Proteome time course of human iPSC (Ff-I01) differentiation into hepatocyte-like cells in 2D culture [1-528 of 6343]

Human induced pluripotent stem cells of the Ff-I01 line were differentiated in two-dimensional culture toward hepatocyte-like cells, and whole-cell proteomes were sampled from the undifferentiated state through several days of differentiation up to day 21. Directed hepatic differentiation typically passes through definitive endoderm, hepatic endoderm, and immature and then more mature hepatocyte-like stages. Stem cell-derived hepatocytes are studied as a more accessible alternative to primary human hepatocytes for drug toxicity testing.

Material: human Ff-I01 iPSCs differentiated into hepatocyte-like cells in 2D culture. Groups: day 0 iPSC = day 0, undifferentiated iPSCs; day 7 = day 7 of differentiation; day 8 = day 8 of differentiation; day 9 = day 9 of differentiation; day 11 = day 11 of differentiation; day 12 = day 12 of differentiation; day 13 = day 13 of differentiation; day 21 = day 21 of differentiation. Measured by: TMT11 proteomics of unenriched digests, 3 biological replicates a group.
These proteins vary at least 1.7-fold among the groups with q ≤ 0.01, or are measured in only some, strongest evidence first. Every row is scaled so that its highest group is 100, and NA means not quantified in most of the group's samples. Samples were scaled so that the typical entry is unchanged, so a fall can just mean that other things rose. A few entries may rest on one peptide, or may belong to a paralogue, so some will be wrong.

Gene,day 0 iPSC,day 7,day 8,day 9,day 11,day 12,day 13,day 21
HSD17B2,<1,<1,<1,<1,<1,3,10,100
GSTA1,<1,<1,<1,1,8,14,23,100
CPS1,<1,<1,<1,<1,<1,<1,2,100
MTTP,<1,<1,1,2,22,53,81,100
AKR1C1,2,<1,<1,<1,<1,<1,<1,100
UGT2B11,1,<1,1,1,28,46,29,100
PLA2G12B,<1,<1,1,4,31,45,69,100
FN1,<1,5,10,16,54,90,100,48
ANPEP,<1,<1,<1,<1,2,7,13,100
LGALS3,1,<1,<1,<1,3,24,55,100
ITPKA,2,1,1,2,8,20,37,100
SQOR,<1,2,2,2,2,3,4,100
ALDH1A1,2,<1,1,2,38,77,75,100
ABAT,2,<1,1,1,3,7,15,100
ACSL5,1,<1,<1,<1,2,16,49,100
SLC25A20,1,5,5,5,10,23,35,100
ASGR1,<1,<1,<1,<1,2,5,15,100
ENTPD5,1,5,5,4,5,8,15,100
CCL15,<1,<1,<1,<1,2,2,4,100
ACAA1,1,2,2,1,4,14,24,100
PDZK1,1,6,5,10,48,62,67,100
SLC46A1,1,2,3,3,8,13,18,100
CEBPA,1,1,1,2,18,59,100,22
STBD1,2,2,2,2,4,12,23,100
STOM,<1,2,1,2,3,4,6,100
AGT,<1,<1,<1,<1,1,9,21,100
HSD17B11,2,2,2,3,6,12,14,100
GLTPD2,2,2,2,2,2,4,10,100
FMO5,<1,2,4,4,6,12,18,100
S100A16,1,54,70,89,89,100,100,89
SCARB1,1,2,2,2,6,19,28,100
HKDC1,<1,<1,<1,<1,<1,2,3,100
DGAT1,1,2,2,2,8,18,27,100
AMN,2,2,2,4,52,81,100,34
REEP6,1,5,4,6,18,26,33,100
CA4,<1,<1,<1,3,42,67,100,4
MUSTN1,1,4,8,12,61,81,83,100
MAOB,3,2,2,2,11,27,40,100
EGFR,3,2,2,3,11,26,48,100
IGSF1,5,2,2,3,19,56,100,76
BHMT,2,2,2,2,2,2,2,100
PON2,2,4,5,5,11,24,39,100
GJB1,2,1,2,2,8,26,33,100
METTL7A,9,1,1,1,3,18,29,100
AHNAK,2,38,39,46,72,81,100,69
FMO1,2,2,2,2,14,50,62,100
ACADSB,3,2,3,2,3,5,11,100
SUSD2,3,2,2,2,15,61,100,33
FTCD,2,3,3,3,9,28,47,100
CREB3L3,2,2,2,3,16,61,100,42
ACADL,1,1,1,1,2,1,2,100
DUSP9,1,1,2,3,30,51,49,100
ANGPTL3,<1,1,1,2,1,2,9,100
LCP1,3,1,1,2,14,22,26,100
F10,3,6,9,15,46,63,100,78
DPP4,1,3,2,3,7,5,9,100
MVP,2,2,2,3,3,3,3,100
POU5F1,100,3,2,2,1,1,1,<1
GLIPR2,2,40,76,100,74,46,38,6
SNCG,100,5,4,3,2,2,1,1
COBLL1,3,6,6,7,9,11,13,100
NXNL1,<1,2,2,4,5,7,10,100
MCM2,100,29,25,25,19,10,9,3
SORBS2,7,4,5,7,21,36,44,100
UCHL1,100,15,14,16,8,5,4,2
SLC25A42,<1,2,2,3,3,5,9,100
PTBP2,100,41,45,37,19,13,10,2
SLC17A5,2,4,5,5,9,13,19,100
VCAM1,2,3,4,4,40,70,100,83
INPP4B,2,1,1,2,7,10,12,100
CTSB,2,5,6,9,20,30,50,100
ADD2,100,14,10,8,4,3,4,3
HMGCS2,<1,2,1,2,8,16,20,100
MIA2,3,2,2,3,13,30,41,100
HSP90AB4P,100,4,4,5,3,3,3,1
A1CF,3,7,6,8,25,47,66,100
WFDC2,3,100,53,26,5,2,2,9
MAN1A1,2,5,5,4,6,12,21,100
FCGRT,2,6,5,6,9,8,10,100
TMSB15B,100,16,16,16,14,9,6,<1
SLC25A18,2,2,2,3,4,7,19,100
NPNT,2,5,5,8,47,93,100,18
BDH1,4,3,2,3,5,9,17,100
PC,3,5,5,5,8,10,16,100
PECR,3,3,3,2,4,12,19,100
NUDT10,100,37,40,30,12,8,8,3
CD99,2,17,30,23,63,90,100,13
TGM2,4,3,4,3,3,4,5,100
DUOX1,3,3,2,3,3,3,4,100
DPPA4,100,10,6,5,3,3,2,1
LGALS3BP,21,2,3,3,4,6,11,100
MAT1A,2,1,2,1,3,7,9,100
MASTL,100,37,36,33,19,10,7,2
HSD3B7,2,4,5,4,6,14,17,100
LMF2,3,10,12,12,17,32,42,100
CUBN,2,2,2,5,51,88,100,13
KPNA2,100,15,10,14,9,5,4,4
LRP2,3,3,4,7,58,85,100,9
SCUBE2,5,2,3,3,5,4,7,100
MCM7,100,30,26,25,18,11,8,4
TAFA4,2,2,4,16,72,75,100,26
ADISSP,100,22,18,16,9,6,5,3
SLC2A3,3,30,40,46,72,92,100,27
CCNB1,100,20,23,27,13,7,5,3
CYP4F3,2,2,2,2,2,3,4,100
XPNPEP2,2,1,2,2,2,4,11,100
CCKBR,4,87,72,86,100,83,63,4
AGPAT3,3,22,24,20,35,57,68,100
ACOX2,3,5,6,7,17,30,51,100
MRC2,4,8,15,20,53,73,100,21
C3,2,4,4,3,4,9,22,100
ANXA2,4,45,52,58,61,71,100,67
SALL4,25,100,74,47,27,17,12,5
S100A14,1,48,72,80,79,89,94,100
FKBP11,3,5,5,4,11,36,40,100
POLE3,100,54,52,42,27,15,11,3
AFM,100,2,2,2,2,3,5,19
AKR1D1,4,3,3,4,8,18,27,100
SIAE,3,4,5,8,17,29,38,100
DHRS7,2,12,14,11,12,14,13,100
OTX2,9,100,53,31,14,8,4,3
MPC2,4,5,7,7,13,22,40,100
UBE2C,100,19,15,16,9,4,4,2
ELOVL1,3,16,18,15,32,85,100,81
CST3,3,15,16,19,29,56,100,62
DNMT3L,3,100,68,43,30,21,17,7
FGF2,100,4,3,3,2,2,3,17
UBE2L6,100,5,4,3,2,2,2,35
KIF2C,100,33,28,30,17,8,6,4
BMP2,3,100,60,74,48,31,36,16
FLRT2,3,7,13,20,48,64,100,47
LIPA,9,3,4,5,5,12,19,100
P2RX4,3,11,10,10,10,15,19,100
NASP,100,28,22,30,24,14,10,2
ABCA1,4,4,6,10,19,31,45,100
CTSA,3,6,7,9,14,15,20,100
MCM3,100,34,28,29,20,12,10,4
PLK1,100,25,24,34,17,11,6,2
PROM1,8,3,7,16,50,71,100,72
CYP4X1,4,7,12,40,93,100,81,15
SARG,11,4,5,6,9,10,11,100
B4GALT1,5,15,20,27,53,79,100,98
SOAT1,3,100,100,73,66,67,66,65
KLB,5,4,5,5,23,60,99,100
TOP2A,100,39,32,42,24,15,7,3
ACADS,3,7,7,8,16,30,40,100
HGD,1,1,1,1,1,1,1,100
BPNT2,4,12,24,38,70,81,100,20
HSDL2,4,5,5,6,9,17,28,100
TYMS,100,19,17,15,8,4,4,4
P4HB,4,12,12,11,15,24,34,100
IHH,3,4,10,45,100,90,73,12
TK1,100,21,29,20,9,7,6,4
IL1RAP,3,4,4,5,9,22,50,100
ABHD6,4,12,11,10,19,51,69,100
MST1,3,5,4,4,7,18,41,100
CYB5R1,5,9,10,9,10,14,20,100
F7,4,5,6,12,58,85,100,36
HNF4A,3,14,23,51,99,100,88,34
TMEM120A,3,8,10,9,20,41,52,100
PARP9,7,3,5,5,8,12,14,100
CPT1A,4,12,10,7,5,4,4,100
DUOX2,3,3,3,3,3,3,3,100
SLC39A7,4,40,37,36,43,61,58,100
LMO7,5,5,4,5,9,15,24,100
GGT1,<1,2,2,2,3,3,3,100
EHHADH,4,28,21,16,24,40,48,100
GGCX,4,6,8,9,14,26,37,100
GNS,3,7,7,10,22,34,49,100
LAMB1,4,26,35,49,100,82,88,34
HPRT1,100,12,12,12,9,7,5,4
PROS1,5,15,16,16,28,41,52,100
B4GALT5,4,18,25,32,57,86,100,63
CENPH,100,29,24,23,18,10,8,5
NEU1,4,9,12,12,14,20,31,100
NR0B1,4,100,73,39,13,6,5,5
RNF128,3,4,6,10,24,54,100,39
CDH1,6,2,2,2,4,20,40,100
CDH6,2,2,2,7,74,100,65,80
VSNL1,43,3,2,3,4,12,36,100
ECT2,100,33,33,34,13,9,6,4
MCM4,100,26,25,24,17,11,10,3
SKA2,100,28,20,21,12,6,4,3
MXRA7,4,19,18,18,33,40,53,100
TMT1B,4,6,8,10,19,43,62,100
CPN1,5,2,18,51,100,49,68,11
AGXT2,4,5,5,6,11,18,36,100
LRP1,13,6,8,13,45,75,100,33
AGMAT,7,5,4,6,18,36,58,100
ZBED2,2,4,5,9,18,25,58,100
SLC7A5,5,75,75,77,86,100,94,19
MAOA,4,5,5,3,3,2,2,100
FOLR1,5,12,21,32,63,74,100,20
NCAPD2,100,23,23,23,17,13,8,4
ABCC6,2,3,4,5,11,22,42,100
ALDH6A1,4,6,8,9,23,37,56,100
MCM6,100,28,23,27,18,11,9,4
DPP7,4,5,5,8,14,18,27,100
WDHD1,100,29,26,31,24,10,8,4
GATM,3,8,6,4,9,47,100,99
SH3BGR,81,100,82,53,23,12,11,4
KCTD14,100,20,18,11,5,5,5,4
MBNL1,5,7,8,8,13,18,40,100
LIN28A,80,92,97,100,70,48,38,7
BST1,7,5,6,9,27,51,85,100
P4HA1,3,9,9,8,17,40,48,100
DNMT3B,100,46,37,34,27,24,14,4
PPIC,5,67,100,82,71,79,90,85
ATP7B,6,11,17,16,30,46,63,100
UBE2S,100,33,31,24,14,9,8,6
PNPLA3,4,12,16,33,67,67,60,100
PAQR7,3,15,6,6,17,21,16,100
ACTN2,2,3,3,4,8,12,15,100
EFHD1,4,8,9,12,56,76,100,43
NPC2,5,28,39,48,48,49,64,100
CDK1,100,37,44,41,21,11,7,4
UBE2T,100,29,21,23,11,7,6,4
COLEC12,3,66,100,86,36,21,15,7
C11orf54,5,3,3,3,3,4,5,100
TMEM41A,4,14,13,14,24,42,55,100
LIPC,5,4,4,4,9,36,100,77
SSFA2,5,13,13,13,19,33,49,100
TTK,100,14,15,17,11,6,5,5
FSBP,100,38,35,31,18,11,11,2
RAB17,4,71,92,100,80,73,60,53
PRXL2A,6,38,40,34,36,43,47,100
HGSNAT,4,17,20,23,35,47,64,100
ST6GAL1,6,7,8,7,7,5,6,100
LGALS1,27,100,79,65,30,24,21,5
DHX32,7,7,8,8,9,10,13,100
RPLP1,100,75,82,74,55,49,46,2
CTBS,4,8,9,11,15,20,22,100
MYO5B,15,6,9,14,41,70,82,100
SERPINE2,4,40,55,93,100,56,66,15
AQP3,3,4,4,5,28,53,100,26
SLCO2B1,2,2,2,3,11,49,100,47
EFS,90,92,98,100,47,27,14,3
SCD5,3,81,83,98,100,91,85,8
ACOX3,4,100,78,45,26,33,31,21
VIL1,3,7,7,10,15,14,11,100
GPD1,5,4,4,5,11,14,29,100
PODXL,63,100,96,96,91,65,52,5
FREM2,7,6,12,18,58,81,100,10
CDKN2AIPNL,100,56,59,48,22,13,11,4
RAP1A,7,8,10,13,23,34,46,100
IQGAP2,15,6,6,7,19,41,47,100
DPF3,4,6,6,5,15,70,100,83
ITGA1,8,6,6,6,6,9,14,100
FAM151A,4,5,5,6,18,58,100,68
EGFLAM,4,15,30,37,41,65,100,17
PDIA5,4,16,16,13,19,38,43,100
GINS2,100,28,23,26,16,9,8,3
PTTG1,100,13,13,14,8,5,5,4
AMACR,8,6,8,8,16,34,50,100
LIG1,100,20,17,24,20,12,11,5
VCAN,4,10,20,42,100,96,88,6
SLC22A3,3,22,27,37,69,93,100,41
ALDH2,7,13,20,27,57,74,100,89
PDLIM2,11,6,6,6,16,46,76,100
CA2,2,10,8,8,9,17,21,100
SLC35F6,4,18,18,20,20,25,31,100
SLC7A3,100,9,7,4,2,2,1,1
SDC4,4,17,16,22,81,97,100,11
L1TD1,100,61,31,17,8,6,5,7
SCARB2,6,13,19,22,33,39,44,100
APOL2,34,4,5,5,6,10,13,100
TST,6,7,9,10,13,17,25,100
GLDC,23,6,6,7,34,70,100,78
C1QTNF6,3,10,15,11,23,59,100,54
SLC22A18,4,27,33,32,33,53,56,100
HABP2,2,2,5,21,100,65,58,66
B4GALT4,7,17,21,26,51,78,100,79
CFI,2,2,2,2,3,10,21,100
CKAP4,5,16,21,18,29,49,60,100
HDHD3,6,16,18,19,45,64,82,100
FUCA1,6,9,11,16,25,33,42,100
SLC39A14,8,7,7,8,21,37,56,100
PCSK5,7,7,8,9,21,65,100,51
BIN1,17,5,5,7,24,45,50,100
MYOF,5,11,17,27,64,95,100,51
FHL2,100,37,28,21,9,8,7,13
RCOR2,100,48,38,31,24,13,9,6
ALDH5A1,6,9,13,15,36,71,100,95
SURF4,5,17,18,16,30,47,53,100
HELLS,100,59,57,45,22,13,9,7
SSR1,5,35,35,28,33,40,46,100
YIPF5,5,26,24,26,30,37,44,100
CKMT1A,100,13,9,5,3,3,3,4
SPTLC3,5,6,7,13,60,100,85,16
PRKAR2B,100,40,44,42,29,20,17,7
SORD,22,5,4,5,5,5,6,100
DNA2,100,27,37,32,15,9,8,6
KIF11,100,17,17,18,11,10,7,5
TPX2,100,65,68,68,31,13,9,6
GPC3,3,25,32,30,30,53,100,54
RHOB,3,11,9,14,17,26,39,100
POLE2,100,31,26,30,20,10,9,6
TRAM1,6,10,9,11,15,30,29,100
HSPA12B,6,13,14,20,40,80,100,89
ASS1,13,7,6,5,4,8,12,100
SKA1,100,32,29,29,15,7,6,7
CER1,3,100,43,37,25,18,19,13
RETSAT,6,18,21,17,17,23,27,100
ASGR2,<1,<1,<1,<1,1,3,8,100
CYB5A,6,8,9,9,15,20,29,100
PLIN2,4,10,9,12,13,14,13,100
YIF1A,7,13,13,14,20,29,33,100
ANP32E,100,39,33,36,29,23,15,6
TFPI,7,9,9,11,25,47,100,94
CRELD1,6,29,34,30,69,85,100,84
ARSE,5,22,19,18,23,31,42,100
KRT8,6,70,71,67,55,43,44,100
CRAT,7,10,10,10,21,43,60,100
CFB,3,4,4,6,5,5,6,100
PLXNC1,4,3,3,6,13,17,18,100
KRT19,6,75,95,100,87,77,70,70
MX1,4,2,2,2,2,2,2,100
ASPH,6,9,10,11,25,48,59,100
SASS6,6,4,6,7,17,17,26,100
ARHGAP19,100,38,41,38,19,11,9,4
ICAM1,8,23,20,11,6,7,9,100
FBXO2,9,4,4,5,13,27,33,100
CRMP1,100,73,72,58,28,20,14,8
MGST1,8,6,6,6,6,11,11,100
PCYOX1,7,16,18,20,28,33,41,100
PSAT1,100,17,14,11,5,5,5,20
APOE,4,18,20,20,37,59,100,47
SPARC,6,8,12,18,41,63,100,16
NUDT11,72,100,75,51,28,23,20,10
SULT1A1,15,4,4,4,4,7,8,100
GSTK1,7,12,17,15,32,45,57,100
ACAT1,9,7,6,7,8,12,19,100
RNF138,100,47,43,43,28,20,13,7
RRBP1,6,17,19,17,18,26,41,100
AGPAT2,4,10,8,8,9,19,25,100
GLUD1,6,10,11,10,19,51,100,100
DSC2,7,60,95,84,100,99,97,73
PURA,7,31,31,42,45,47,56,100
PSIP1,100,81,69,56,43,29,20,7
SALL2,100,22,14,13,10,7,7,6
FBLN1,8,18,24,43,87,88,100,29
STEAP2,14,6,8,6,26,54,100,55
ACAD11,6,7,8,9,16,27,31,100
SLC31A1,7,12,11,11,21,28,35,100
CCDC40,4,13,14,14,27,45,100,45
DUT,100,16,16,14,10,9,11,7
TCIRG1,5,18,23,19,17,20,24,100
RRM2,100,11,16,18,7,4,4,4
IGF2,4,4,5,5,9,27,100,61
SMPDL3A,3,5,5,6,14,20,45,100
SMPD1,6,26,34,36,53,71,100,81
SARM1,15,7,9,13,39,54,100,70
ACOT1,9,10,9,10,16,32,49,100
DHRS2,7,100,65,48,20,16,13,6
VRTN,100,55,43,27,10,7,7,11
FZD5,3,100,38,18,12,14,18,13
PRTFDC1,100,18,16,20,19,14,10,5
SOX17,5,100,68,53,12,7,7,8
PYGL,9,6,8,10,15,27,30,100
AK4,7,8,7,10,21,37,56,100
BRCA1,100,69,81,56,23,14,13,5
SKA3,100,22,18,17,13,10,9,7
DNAJC25,4,20,27,21,31,53,57,100
P4HA2,6,53,67,49,52,71,93,100
GINS3,100,35,29,32,20,11,9,4
SLC22A5,7,15,17,17,33,66,100,75
TUBA4A,100,13,12,10,5,4,3,33
CTSV,6,50,100,83,52,35,36,9
PKP2,7,66,83,84,86,96,100,98
SFRP2,100,6,6,6,5,4,3,4
IYD,2,3,3,2,5,22,30,100
WNT11,3,5,6,15,100,100,74,13
TOR1AIP2,7,23,18,16,19,31,35,100
NDC80,100,25,29,40,23,13,11,6
UGT2B15,4,4,4,4,15,24,17,100
NADK2,8,9,10,10,11,12,15,100
E9PPU0,6,7,6,7,11,14,18,100
TRIP13,100,26,30,35,34,25,18,7
LOXL4,5,6,5,5,5,5,6,100
CHST9,3,9,13,23,37,49,72,100
EPSTI1,5,57,72,66,100,85,62,31
ROR2,11,100,81,95,56,44,42,8
HMOX1,5,17,25,31,63,95,100,75
HMMR,100,39,46,37,21,13,10,7
COL4A2,3,8,18,33,95,100,84,26
MYO5B,21,12,16,21,45,70,85,100
MCM5,100,38,33,33,20,16,12,8
ISG15,4,8,8,6,4,4,3,100
VAT1L,100,5,4,4,5,5,5,6
CYP27A1,5,35,36,31,61,70,100,89
ACSL1,3,36,25,16,14,22,27,100
EPPK1,7,7,7,7,10,14,17,100
ASNS,100,33,28,19,9,8,8,23
CORO2A,8,24,24,25,41,74,100,85
ECHDC2,4,5,5,5,11,16,34,100
SULT1A3,12,3,5,4,8,14,22,100
SULT2A1,2,3,3,2,3,4,4,100
ETFDH,9,9,9,10,13,19,27,100
LEFTY2,3,100,61,54,37,28,25,15
PLS3,19,5,5,5,5,7,8,100
RGS3,3,9,8,7,7,19,44,100
FZD4,8,58,78,95,81,91,100,29
MYO6,9,7,16,22,39,61,60,100
CAT,12,10,11,8,19,33,45,100
PARP14,24,8,10,11,15,23,25,100
CFH,2,2,2,2,2,3,3,100
TCF12,100,33,26,28,20,12,11,7
TCF3,100,25,23,26,17,9,7,4
FGL1,2,3,4,3,3,4,3,100
TPP1,6,9,11,15,22,29,42,100
GALT,15,5,6,6,9,16,21,100
GOT2,18,10,13,12,10,9,12,100
STT3A,7,15,18,17,28,40,46,100
LMF1,6,19,21,19,26,33,30,100
EPHX2,21,9,12,17,45,70,100,92
COL4A5,6,13,30,49,100,79,90,58
ACBD7,100,12,11,12,10,7,7,5
PNMA2,2,7,9,11,11,18,27,100
C2CD2L,4,12,22,20,17,14,22,100
RRM1,100,17,17,21,20,17,13,5
GNG12,9,11,12,13,24,46,55,100
CCDC141,7,63,88,100,76,51,42,10
CLSTN3,8,15,20,31,48,69,100,21
KANK4,7,7,8,9,31,78,100,73
PORCN,4,100,84,70,57,42,38,7
SLIT3,7,8,9,12,27,65,100,37
MYH14,13,7,8,9,12,19,27,100
PCDH7,8,44,51,67,100,88,83,10
COL4A1,4,9,20,41,100,86,84,41
TGFB2,5,23,39,86,100,44,25,9
HMGN5,100,17,13,22,21,18,16,6
PCNA,100,37,37,40,24,15,13,8
TMEM135,7,17,19,15,19,23,31,100
SLC3A2,7,69,65,72,79,100,99,35
BCAM,8,5,8,15,36,70,100,42
STX12,7,22,27,25,29,45,60,100
IGDCC4,5,6,10,12,25,46,96,100
IFT57,100,52,61,60,43,43,35,7
FAAH,7,29,34,41,40,36,30,100
CERS2,7,24,27,24,39,56,66,100
CRIP1,8,91,100,62,30,24,18,7
RCC2,100,32,27,30,22,13,11,6
SEMA4G,6,6,7,9,34,59,100,43
PYCARD,100,4,4,4,3,2,4,5
CPVL,25,8,15,31,49,55,61,100
ACOX1,6,20,16,8,12,25,34,100
SERPINB9,7,100,66,65,33,24,19,8
F2RL1,7,8,8,7,11,23,53,100
KRT7,27,4,5,6,14,16,18,100
LAMP2,6,10,12,11,17,25,27,100
PID1,10,5,7,9,19,62,80,100
SLC27A2,9,8,9,11,27,42,43,100
WRAP73,100,58,44,53,43,27,23,5
SUPT16H,100,54,49,52,37,27,24,11
CTAGE5,11,18,19,19,31,49,62,100
ACAA2,7,10,10,10,13,15,24,100
ACOT7,100,27,23,23,15,13,12,8
TTC26,100,56,68,69,47,38,26,8
YPEL2,7,100,81,81,77,75,71,93
TMEM245,9,21,22,22,37,63,64,100
OBI1,100,28,27,35,44,26,22,7
TMCO3,7,15,13,13,21,30,38,100
CTSH,6,10,11,16,24,28,40,100
IL6ST,7,10,11,18,56,87,100,63
GPC4,16,100,48,43,18,15,9,4
LPCAT3,8,19,24,23,25,33,35,100
TAF1C,56,100,68,58,42,28,21,9
PAICS,100,19,15,17,14,14,11,6
DENND2C,7,31,70,100,80,71,63,25
NAGLU,12,9,11,14,24,30,40,100
CYP26A1,5,100,37,16,9,7,8,8
CCDC71L,22,100,59,43,26,17,15,8
MDK,7,28,39,77,100,84,43,6
AIFM2,7,13,14,14,15,16,19,100
CHEK1,100,35,29,26,16,11,10,9
ALDH1L1,12,6,10,15,66,76,99,100
UGT2B7,1,1,1,1,2,4,5,100
PHGDH,100,19,20,17,17,16,11,9
SLC37A4,8,48,60,59,80,88,90,100
MKI67,100,94,68,80,37,17,13,7
VANGL2,69,100,78,61,50,35,30,10
SP8,3,3,7,18,100,71,41,3
QTRT1,100,27,28,25,22,21,18,10
GBA1,9,15,25,35,38,41,43,100
ARLN,8,6,6,7,13,15,19,100
NUDT1,100,32,35,32,25,19,17,6
FAM114A1,8,8,11,11,22,34,43,100
LCK,100,6,5,4,3,2,3,3
SAR1B,13,9,11,11,13,17,20,100
TMED5,10,20,19,18,21,24,27,100
NHLRC3,7,10,9,13,19,21,24,100
SGMS1,8,10,10,8,11,23,34,100
CHAF1A,100,45,46,48,32,20,16,9
PEG10,10,7,10,10,5,14,20,100
CDC20,100,21,23,25,14,10,9,9
OAF,4,4,4,10,41,58,100,27
TACC3,100,11,11,14,8,4,4,3
ZNF483,100,58,56,43,25,17,11,7
F5H1R7,100,28,31,35,26,11,9,5
UHRF1,100,45,54,61,33,17,16,7
SMC2,100,40,34,35,28,18,13,9
COMT,9,38,37,30,27,32,36,100
ERCC6L,100,21,20,18,14,11,10,6
DAB2,9,17,24,33,69,88,100,82
RBPMS2,100,82,83,63,38,22,18,9
CNTRL,8,21,18,30,76,88,100,78
CDCA2,100,51,53,62,33,16,16,7
SYN3,100,11,9,9,8,9,9,13
RER1,9,36,39,31,31,43,52,100
IDH2,25,9,12,20,33,46,58,100
AK3,7,22,24,23,32,39,52,100
GSTM3,13,7,6,7,9,11,14,100
ADIPOR1,6,42,40,25,29,41,51,100
FKBP9,10,44,47,50,61,76,100,64
CD34,3,19,54,100,37,19,20,6
EPHB2,24,51,100,98,37,19,19,10
POLR3G,100,13,11,9,10,10,11,3
ZMYM2,100,87,83,76,63,40,35,14
CBX1,53,100,80,96,60,36,34,9
ASL,15,7,8,8,7,7,10,100
PGRMC2,8,30,32,26,35,44,49,100
PITX2,6,20,30,65,100,100,93,45
ENPEP,7,15,24,30,46,56,100,54
SIGIRR,5,14,15,23,17,14,12,100
HMGCL,9,16,17,14,20,28,36,100
TPRN,7,16,14,13,12,15,23,100
BCAT1,100,13,12,11,9,8,6,8
TMEM63A,8,53,52,51,49,52,62,100

Classic hepatocyte proteins such as CPS1 (urea cycle), ASGR1, angiotensinogen, GSTA1 and MTTP are low in undifferentiated cells and highest at day 21, while the hepatic transcription factor CEBPA and fibronectin peak a little earlier, around days 12–13. Peroxisomal, lysosomal and ER proteins rise toward day 21 as histones fall, consistent with a shift from proliferation to metabolic specialization. Differentiation cultures are mixed populations, so late-stage levels reflect the average of cells at different degrees of maturity. The three replicates per day are repeat differentiations of a single iPSC line, so they do not capture variation between individuals.